Arabidopsis thaliana seedling shoot proteome over 24 h of salt or mannitol stress (rows 1–152 of 305)

Col-0 seedlings grown vertically on half-strength MS agar were moved at ZT3 onto control plates or onto plates containing 150 mM NaCl or 300 mM mannitol, and shoots were harvested 1, 3, 6, 12 and 24 h later. Mannitol imposes a purely osmotic (water-deficit) stress. NaCl adds ionic toxicity from sodium on top of its osmotic effect. Proteins were measured by label-free data-independent acquisition.

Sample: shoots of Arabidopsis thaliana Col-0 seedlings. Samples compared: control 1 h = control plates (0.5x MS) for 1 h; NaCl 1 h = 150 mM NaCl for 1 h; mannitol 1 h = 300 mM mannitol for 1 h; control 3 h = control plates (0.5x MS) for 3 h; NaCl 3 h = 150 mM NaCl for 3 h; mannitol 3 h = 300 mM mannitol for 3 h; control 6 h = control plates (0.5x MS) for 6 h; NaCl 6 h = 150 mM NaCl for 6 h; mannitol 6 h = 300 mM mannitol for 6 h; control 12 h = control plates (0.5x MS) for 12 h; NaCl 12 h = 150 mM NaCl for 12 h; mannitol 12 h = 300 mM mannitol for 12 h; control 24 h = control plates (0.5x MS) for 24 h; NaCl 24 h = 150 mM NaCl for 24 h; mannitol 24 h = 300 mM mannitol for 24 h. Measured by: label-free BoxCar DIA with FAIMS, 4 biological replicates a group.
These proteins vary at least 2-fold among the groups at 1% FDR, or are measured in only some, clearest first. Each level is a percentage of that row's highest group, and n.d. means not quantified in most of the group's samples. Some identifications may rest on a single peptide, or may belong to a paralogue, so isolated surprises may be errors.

gene or accession,name,control 1 h,NaCl 1 h,mannitol 1 h,control 3 h,NaCl 3 h,mannitol 3 h,control 6 h,NaCl 6 h,mannitol 6 h,control 12 h,NaCl 12 h,mannitol 12 h,control 24 h,NaCl 24 h,mannitol 24 h
PGDH2,"D-3-phosphoglycerate dehydrogenase 2, chloroplastic",22,16,12,19,24,24,17,24,23,26,49,67,32,79,100
SRG1,Protein SRG1,n.d.,11,n.d.,n.d.,1,13,26,23,n.d.,n.d.,18,32,16,56,100
RD29A,Low-temperature-induced 78 kDa protein,28,27,27,36,45,47,41,67,40,48,84,98,47,94,100
At4g12340,copper ion binding protein,100,69,78,47,83,79,44,38,93,29,23,15,12,15,8
B'DELTA,Serine/threonine protein phosphatase 2A 55 kDa regulatory subunit B' delta isoform,80,80,57,98,60,100,57,74,81,30,11,13,19,21,19
VSP1,Vegetative storage protein 1,16,21,25,29,40,48,53,52,37,79,89,83,75,100,87
AT5G61820,stress up-regulated Nod 19 protein,25,23,20,33,39,30,25,40,35,42,85,91,38,82,100
At1g21770,Acyl-CoA N-acyltransferases (NAT) superfamily protein,57,31,43,56,56,49,2,45,57,69,100,75,60,84,37
ADH1,Alcohol dehydrogenase class-P,25,21,26,29,33,19,22,36,30,26,58,68,33,93,100
LON4,"Lon protease homolog 4, chloroplastic/mitochondrial",n.d.,n.d.,n.d.,n.d.,n.d.,4,24,n.d.,n.d.,100,27,n.d.,81,58,73
At3g17520,Late embryogenesis abundant protein (LEA) family protein,7,7,7,7,10,7,7,13,8,6,4,10,8,55,100
At3g17800,"UV-B-induced protein At3g17800, chloroplastic",17,n.d.,33,9,18,n.d.,n.d.,n.d.,8,21,20,29,42,82,100
FMOGS-OX4,Flavin-containing monooxygenase FMO GS-OX4,21,25,21,21,26,41,17,59,31,22,46,81,16,75,100
ABA2,Xanthoxin dehydrogenase,11,46,58,n.d.,n.d.,n.d.,32,n.d.,n.d.,66,30,19,76,100,58
ADC2,Arginine decarboxylase 2,65,n.d.,n.d.,5,11,n.d.,n.d.,n.d.,29,17,24,70,16,14,100
SBT1.3,Subtilisin-like protease SBT1.3,78,51,44,69,65,78,41,64,100,11,9,13,19,13,17
AT1G13990,plant/protein,23,17,18,48,50,42,28,61,51,32,88,64,34,70,100
HTR2/At5g65350,Histone H3.1,70,100,39,72,14,92,25,42,12,12,7,7,6,12,8
FAMT,Farnesoic acid carboxyl-O-methyltransferase,10,8,18,15,29,23,21,21,21,68,70,71,31,36,100
At2g05540,Glycine-rich protein family,15,9,12,17,37,6,8,20,23,22,70,100,56,42,81
AT1G74730.1,transmembrane protein%2C putative (DUF1118),100,78,56,75,84,72,73,80,89,9,27,26,37,52,29
PUB26/PUB25,U-box domain-containing protein 26,36,44,28,72,16,100,47,58,27,14,6,12,13,11,12
DRMH1,Dormancy-associated protein homolog 1,35,25,15,41,35,35,48,80,100,28,28,33,13,17,9
AT3G11070.1,Outer membrane OMP85 family protein,72,81,n.d.,52,66,49,43,100,60,n.d.,75,n.d.,39,24,80
DIR20,Dirigent protein 20,46,100,81,41,28,67,47,61,40,23,14,12,15,21,10
LTI65,Low-temperature-induced 65 kDa protein,9,12,18,18,9,12,14,10,4,9,31,44,20,52,100
PELPK1,Protein PELPK1,26,28,25,27,31,28,39,32,36,24,53,73,26,100,93
RPL34C,Large ribosomal subunit protein eL34x,n.d.,n.d.,41,21,36,n.d.,n.d.,n.d.,n.d.,78,49,52,100,86,47
AT3G63160.1,outer envelope membrane protein,100,57,63,74,85,77,51,81,90,47,27,21,34,10,17
At3g62140,NEFA-interacting nuclear protein,88,70,81,45,19,100,30,87,15,43,n.d.,4,5,12,14
FER1,"Ferritin-1, chloroplastic",35,36,34,35,37,43,30,37,40,45,55,68,46,73,100
At5g53070,Ribosomal protein L9/RNase H1,13,n.d.,37,20,21,n.d.,n.d.,15,18,71,81,75,80,72,100
AT5G24165,(thale cress) hypothetical protein,93,60,35,77,46,100,90,70,46,31,13,10,8,25,8
At3g44190,FAD/NAD(P)-binding oxidoreductase family protein,15,10,52,14,31,11,9,16,23,54,53,49,71,100,73
GSTF6,Glutathione S-transferase F6,6,7,11,6,7,14,16,15,17,12,16,33,13,17,100
MAP2B,Methionine aminopeptidase 2B,96,76,21,47,38,100,39,48,34,24,14,8,10,34,15
RD19A,Cysteine protease RD19A,37,28,38,48,58,60,69,82,100,60,66,80,38,52,80
THI1,"Thiamine thiazole synthase, chloroplastic",58,57,59,54,47,51,62,53,51,100,67,65,69,46,35
AT1G66070,Translation initiation factor eIF3 subunit,86,68,77,93,81,100,65,89,78,30,26,34,7,48,22
At1g60970/At4g08520,Coatomer subunit zeta-1,82,100,83,67,51,76,64,67,67,31,20,26,30,44,45
TAF12B,Transcription initiation factor TFIID subunit 12b,n.d.,100,n.d.,n.d.,n.d.,n.d.,n.d.,n.d.,n.d.,29,25,8,61,83,46
P5CSA,Delta-1-pyrroline-5-carboxylate synthase A,39,34,34,34,34,50,39,42,31,37,41,68,44,100,98
CKA3,Casein kinase II subunit alpha-3,n.d.,5,15,30,50,7,n.d.,25,19,67,52,68,72,n.d.,100
At1g23100,GroES-like family protein,10,19,7,25,26,16,27,22,29,40,n.d.,n.d.,92,59,100
At3g51050,FG-GAP repeat-containing protein,46,72,61,55,41,56,100,32,44,38,n.d.,20,64,57,48
FIP1,GEM-like protein 1,87,71,79,75,61,100,51,72,40,24,16,30,24,27,20
PVA12,Vesicle-associated protein 1-2,36,100,22,30,26,36,47,31,39,22,13,6,11,9,10
JOX2,Jasmonate-induced oxygenase 2,57,16,50,78,100,63,55,86,77,69,56,74,95,94,85
APR2,"5'-adenylylsulfate reductase 2, chloroplastic",100,96,89,75,67,77,55,61,49,45,45,27,84,74,47
At5g11770,"NADH dehydrogenase [ubiquinone] iron-sulfur protein 7, mitochondrial",63,100,100,76,72,66,55,71,67,28,29,36,37,48,45
PAP17,Purple acid phosphatase 17,10,36,21,21,9,42,22,13,6,32,26,90,41,100,100
AT4G28760,methyl-coenzyme M reductase II subunit gamma%2C putative (DUF3741),7,15,17,9,24,7,6,15,12,33,42,66,39,15,100
NQR,NADPH:quinone oxidoreductase,94,57,61,92,76,100,47,88,91,34,18,18,28,23,17
SRC2,Protein SRC2 homolog,40,30,53,94,100,48,48,93,92,54,61,59,46,8,21
PGL5,Probable 6-phosphogluconolactonase 5,18,17,7,58,66,20,25,50,34,36,100,65,41,28,58
SUS1,Sucrose synthase 1,32,32,34,39,45,37,43,42,46,39,69,67,41,70,100
ACA1,"Alpha carbonic anhydrase 1, chloroplastic",61,100,67,54,56,71,59,47,39,47,21,51,59,40,46
AT3G12080,GTP-binding family protein,58,57,40,100,74,68,56,75,44,37,22,31,40,30,17
At1g19110,inter-alpha-trypsin inhibitor heavy chain-like protein,93,58,62,82,66,73,46,61,100,28,46,31,25,12,24
SNX2B,Sorting nexin 2B,66,58,45,59,75,55,58,61,100,18,19,21,28,31,21
ATJ16,Chaperone protein dnaJ 16,95,77,69,24,53,100,96,43,54,58,n.d.,62,66,73,60
RH20/RH30,DEAD-box ATP-dependent RNA helicase 20,98,97,63,84,63,100,81,73,62,42,34,30,37,42,38
ALDH7B4,Aldehyde dehydrogenase family 7 member B4,55,47,47,55,57,53,59,57,54,58,74,81,61,85,100
HIPP26,Heavy metal-associated isoprenylated plant protein 26,59,88,31,54,23,100,91,44,36,20,12,12,13,33,25
LKR/SDH,Alpha-aminoadipic semialdehyde synthase,35,26,25,29,28,30,30,36,36,32,42,55,32,48,100
XRCC1,DNA-repair protein XRCC1,99,67,72,87,n.d.,100,98,78,60,43,n.d.,27,7,26,45
CORI3,Cystine lyase CORI3,31,25,25,35,42,44,39,47,36,48,56,54,55,100,94
At3g17930,transmembrane protein,100,75,57,27,14,82,26,24,15,32,8,12,12,9,28
DELTA-OAT,"Ornithine aminotransferase, mitochondrial",42,48,49,46,54,40,51,44,47,75,83,78,58,84,100
BBD1,Bifunctional nuclease 1,n.d.,n.d.,n.d.,58,33,47,49,n.d.,n.d.,100,55,75,25,n.d.,n.d.
At4g17650,Polyketide cyclase / dehydrase and lipid transport protein,31,44,43,22,27,25,20,17,32,70,86,78,55,65,100
GSTF7,Glutathione S-transferase F7,7,10,13,7,9,14,13,14,19,13,16,31,12,17,100
FAD7,"sn-2 acyl-lipid omega-3 desaturase (ferredoxin), chloroplastic",84,87,97,81,64,100,86,61,59,85,57,52,81,54,36
LOX3,"Lipoxygenase 3, chloroplastic",85,42,66,76,100,77,48,47,48,58,68,39,27,15,50
CNX2,"GTP 3',8-cyclase, mitochondrial",21,12,78,25,32,19,12,25,22,63,97,100,50,39,59
RPT2,Root phototropism protein 2,97,95,93,100,94,84,86,74,68,59,52,46,98,85,63
CHLH,"Magnesium-chelatase subunit ChlH, chloroplastic",90,95,83,90,75,93,84,79,74,64,59,50,100,72,50
IQD14,Protein IQ-DOMAIN 14,79,67,85,49,37,89,100,84,66,15,20,18,13,20,10
CYTC-1/CYTC-2,Cytochrome c-1,28,14,26,39,60,20,26,23,36,40,82,69,48,22,100
HEMA1,"Glutamyl-tRNA reductase 1, chloroplastic",93,70,53,100,87,80,64,87,74,36,31,25,73,64,26
BFT,Protein BROTHER of FT and TFL 1,16,28,13,26,19,30,n.d.,41,32,27,19,59,26,63,100
At4g24780,Probable pectate lyase 18,75,81,58,58,76,64,80,87,100,37,26,41,39,59,29
At5g25070,neurofilament light protein,50,100,46,54,48,53,69,47,46,37,19,31,40,46,30
At4g10300,RmlC-like cupins superfamily protein,57,34,53,100,55,76,28,80,41,34,17,21,21,11,19
RPL31C,Large ribosomal subunit protein eL31x,75,47,55,81,95,64,39,63,100,29,48,46,37,11,22
AT3G15690.2,Single hybrid motif superfamily protein,89,100,54,90,88,77,11,60,64,61,63,50,62,60,48
MOT2,Molybdate transporter 2,16,34,11,43,29,48,n.d.,34,21,99,64,99,50,100,88
At3g16760,Tetratricopeptide repeat (TPR)-like superfamily protein,95,83,70,69,21,91,100,55,36,28,14,13,22,35,34
CAD5,Cinnamyl alcohol dehydrogenase 5,42,42,47,43,61,43,45,53,55,60,96,86,63,73,100
U1A,U1 small nuclear ribonucleoprotein A,87,100,89,68,70,85,61,62,93,67,34,53,49,46,28
PER34,Peroxidase 34,27,30,44,25,33,28,28,32,41,44,40,52,41,39,100
At4g36680,Small ribosomal subunit protein mL103 (rPPR7),54,38,32,66,22,100,79,80,17,n.d.,n.d.,n.d.,n.d.,13,n.d.
EMB506,"Ankyrin repeat domain-containing protein EMB506, chloroplastic",15,n.d.,17,74,73,31,41,62,54,100,78,57,82,47,n.d.
RTNLB21,Reticulon-like protein B21,n.d.,13,26,55,63,81,n.d.,34,40,24,87,99,100,11,76
OM64,"Outer envelope protein 64, mitochondrial",87,69,50,94,68,78,80,100,81,44,14,31,54,88,57
At1g67360,REF/SRPP-like protein At1g67360,42,21,45,37,43,44,37,57,42,23,58,69,33,67,100
IPS1,Inositol-3-phosphate synthase isozyme 1,56,53,55,51,50,69,34,59,28,26,34,26,61,100,42
At5g56730,Zinc protease PQQL-like,16,n.d.,91,12,59,14,n.d.,30,25,n.d.,65,40,57,n.d.,100
AT2G36360,Galactose oxidase/kelch repeat superfamily protein,n.d.,53,30,n.d.,43,n.d.,38,n.d.,n.d.,60,90,76,91,100,91
GLCAK1,Glucuronokinase 1,100,90,50,64,45,63,71,46,55,22,15,12,45,51,24
CYP71A12,Cytochrome P450 71A12,n.d.,n.d.,n.d.,n.d.,n.d.,n.d.,n.d.,n.d.,14,n.d.,n.d.,66,n.d.,n.d.,100
AT3G29240,PPR containing protein (DUF179),61,100,75,51,54,57,30,20,14,76,43,64,97,83,52
SULTR3;1,Sulfate transporter 3.1,82,100,76,67,59,62,58,62,45,38,36,43,49,47,32
At5g65250,transmembrane protein,76,100,77,56,51,66,57,56,61,30,32,34,39,43,23
At3g52610,GATA zinc finger protein,61,100,86,75,53,76,78,64,64,40,16,23,27,57,32
PAO,"Pheophorbide a oxygenase, chloroplastic",53,30,45,48,54,43,56,57,56,46,69,75,52,65,100
BGLU25,Probable inactive beta-glucosidase 25,28,28,26,53,45,36,37,65,59,89,100,79,44,72,76
At3g53220,Thioredoxin-like 3-3,n.d.,85,52,n.d.,n.d.,59,100,n.d.,n.d.,65,97,66,73,65,45
RH3,"DEAD-box ATP-dependent RNA helicase 3, chloroplastic",98,93,100,99,89,92,83,76,74,85,65,59,96,76,44
At3g28040,Probably inactive leucine-rich repeat receptor-like protein kinase At3g28040,87,77,100,74,52,56,54,56,62,42,76,16,38,28,31
AT5G55770.1,Cysteine/Histidine-rich C1 domain family protein,49,58,27,52,31,n.d.,25,27,20,79,79,70,59,n.d.,100
DER1,Derlin-1,96,68,45,89,n.d.,91,100,65,55,26,n.d.,n.d.,21,25,18
PYL1,Abscisic acid receptor PYL1,88,62,55,94,77,93,64,89,100,39,33,27,30,34,31
RPS6A,Small ribosomal subunit protein eS6z,66,46,54,79,77,100,52,75,70,26,30,22,32,18,16
NAC052,NAC domain containing protein 52,44,100,71,48,62,63,38,18,60,93,98,97,76,31,87
At5g20200,nucleoporin-like protein,100,72,26,62,30,46,52,44,27,35,21,18,30,37,29
AT5G56850,Uncharacterized protein,100,90,63,31,30,59,67,43,26,36,29,21,41,37,20
At1g07080,Thioredoxin superfamily protein,31,53,17,52,52,42,30,47,47,73,69,78,57,37,100
ANN1,Annexin D1,49,52,57,50,57,57,61,62,54,54,65,72,59,87,100
CLPD,"Chaperone protein ClpD, chloroplastic",33,30,28,39,29,33,39,42,40,33,51,57,34,52,100
ACX1,Peroxisomal acyl-coenzyme A oxidase 1,48,57,52,61,63,63,63,65,61,66,80,76,70,99,100
PLAT1,PLAT domain-containing protein 1,38,38,39,53,46,40,53,61,46,73,73,82,69,67,100
TH2,"Bifunctional TH2 protein, mitochondrial",100,94,75,89,98,85,86,74,75,34,30,46,50,57,53
At1g17600,Disease resistance protein (TIR-NBS-LRR class) family,52,35,49,51,46,36,36,40,41,86,100,93,80,58,64
At4g38370,Phosphoglycerate mutase family protein,40,100,85,41,38,49,40,39,27,33,21,32,38,40,29
PXG3,Probable peroxygenase 3,30,43,38,38,44,46,37,57,32,34,35,43,28,87,100
At5g04710,Zn-dependent exopeptidases superfamily protein,100,46,69,81,85,79,85,83,48,25,49,37,51,45,57
RBP47B',Polyadenylate-binding protein RBP47B',65,98,71,64,72,100,58,42,64,45,47,33,39,43,27
MSRA5,Peptide methionine sulfoxide reductase A5,n.d.,71,n.d.,25,n.d.,40,54,76,100,n.d.,n.d.,n.d.,n.d.,44,n.d.
At5g11340,Acyl-CoA N-acyltransferases (NAT) superfamily protein,92,82,100,73,61,83,74,84,66,29,33,40,46,57,56
ASP4,"Aspartate aminotransferase, cytoplasmic isozyme 2",24,31,28,55,38,19,36,31,40,75,100,90,65,72,94
AT2G32150,Haloacid dehalogenase-like hydrolase (HAD) superfamily protein,19,38,32,25,32,35,38,25,30,40,53,89,39,45,100
AT1G70200.1,RNA-binding (RRM/RBD/RNP motifs) family protein,82,56,68,81,100,83,54,60,56,49,43,36,59,44,34
ATP4,ATP synthase protein MI25,80,100,90,72,59,79,67,61,70,40,31,37,43,69,55
PRA1B4,PRA1 family protein B4,100,69,55,93,39,97,90,100,59,35,35,35,42,25,29
NSP5,Thiohydroximate-O-sulfate sulfur/sulfate-lyase (nitrile-forming) NSP5,42,44,44,41,47,38,45,45,42,37,58,58,43,100,92
At4g33400,Vacuolar import/degradation%2C Vid27-related protein,62,82,52,94,46,91,73,100,33,52,31,21,41,38,21
SFP1,Sugar transporter ERD6-like 17,50,26,50,52,48,51,38,31,32,96,100,73,88,60,90
ALEU,Thiol protease aleurain,35,39,38,46,40,55,53,54,46,44,51,66,55,65,100
SBT1.4,Subtilisin-like protease SBT1.4,49,51,51,50,50,51,45,59,53,57,68,69,62,65,100
EML1,Protein EMSY-LIKE 1,64,96,55,72,81,92,94,100,83,37,42,29,76,76,73
SSU1,3-isopropylmalate dehydratase small subunit 1,75,66,74,78,88,85,68,100,89,45,51,36,49,57,50
F3H,"Naringenin,2-oxoglutarate 3-dioxygenase",61,33,n.d.,64,52,100,70,61,74,59,56,n.d.,98,56,41
AT2G34310,Uncharacterized protein,69,33,48,66,100,78,50,77,69,21,28,19,35,25,44
PP2A1,Protein PHLOEM PROTEIN 2-LIKE A1,n.d.,n.d.,n.d.,53,55,40,n.d.,26,17,79,98,93,76,n.d.,100
AT5G56240,hapless protein,47,65,57,76,56,54,33,49,57,60,100,94,62,79,85
At1g78850,EP1-like glycoprotein 3,52,55,55,47,49,58,59,58,65,61,60,77,56,60,100
AT1G06460.1,alpha-crystallin domain 32.1,40,31,37,38,47,34,35,47,41,40,89,100,31,40,41
At3g13150,Pentatricopeptide repeat-containing protein At3g13150,97,100,47,n.d.,64,n.d.,n.d.,73,64,n.d.,37,28,39,n.d.,n.d.
At5g41770,crooked neck protein%2C putative / cell cycle protein,52,42,40,51,49,38,44,45,50,81,100,90,68,53,88
AT3G07480.1,2Fe-2S ferredoxin-like superfamily protein,47,100,82,65,52,80,61,65,49,46,34,28,53,40,33
TIC22L,"Protein TIC 22-like, chloroplastic",97,63,77,90,92,74,59,100,79,23,37,43,26,41,24

Classic dehydration- and ABA-responsive proteins, including RD29A, LTI65 and alcohol dehydrogenase ADH1, reach their highest levels in NaCl- and mannitol-treated shoots at 12 and 24 h, with controls remaining lower. The LEA protein At3g17520 rises only at 24 h. Several proteins, such as SBT1.3 and TH2, fall from 12 h onward in control shoots as well as stressed ones. Because transfer took place three hours after dawn, the later time points fall at different times of the light–dark cycle, so part of the time trend reflects the diurnal cycle or seedling age rather than stress.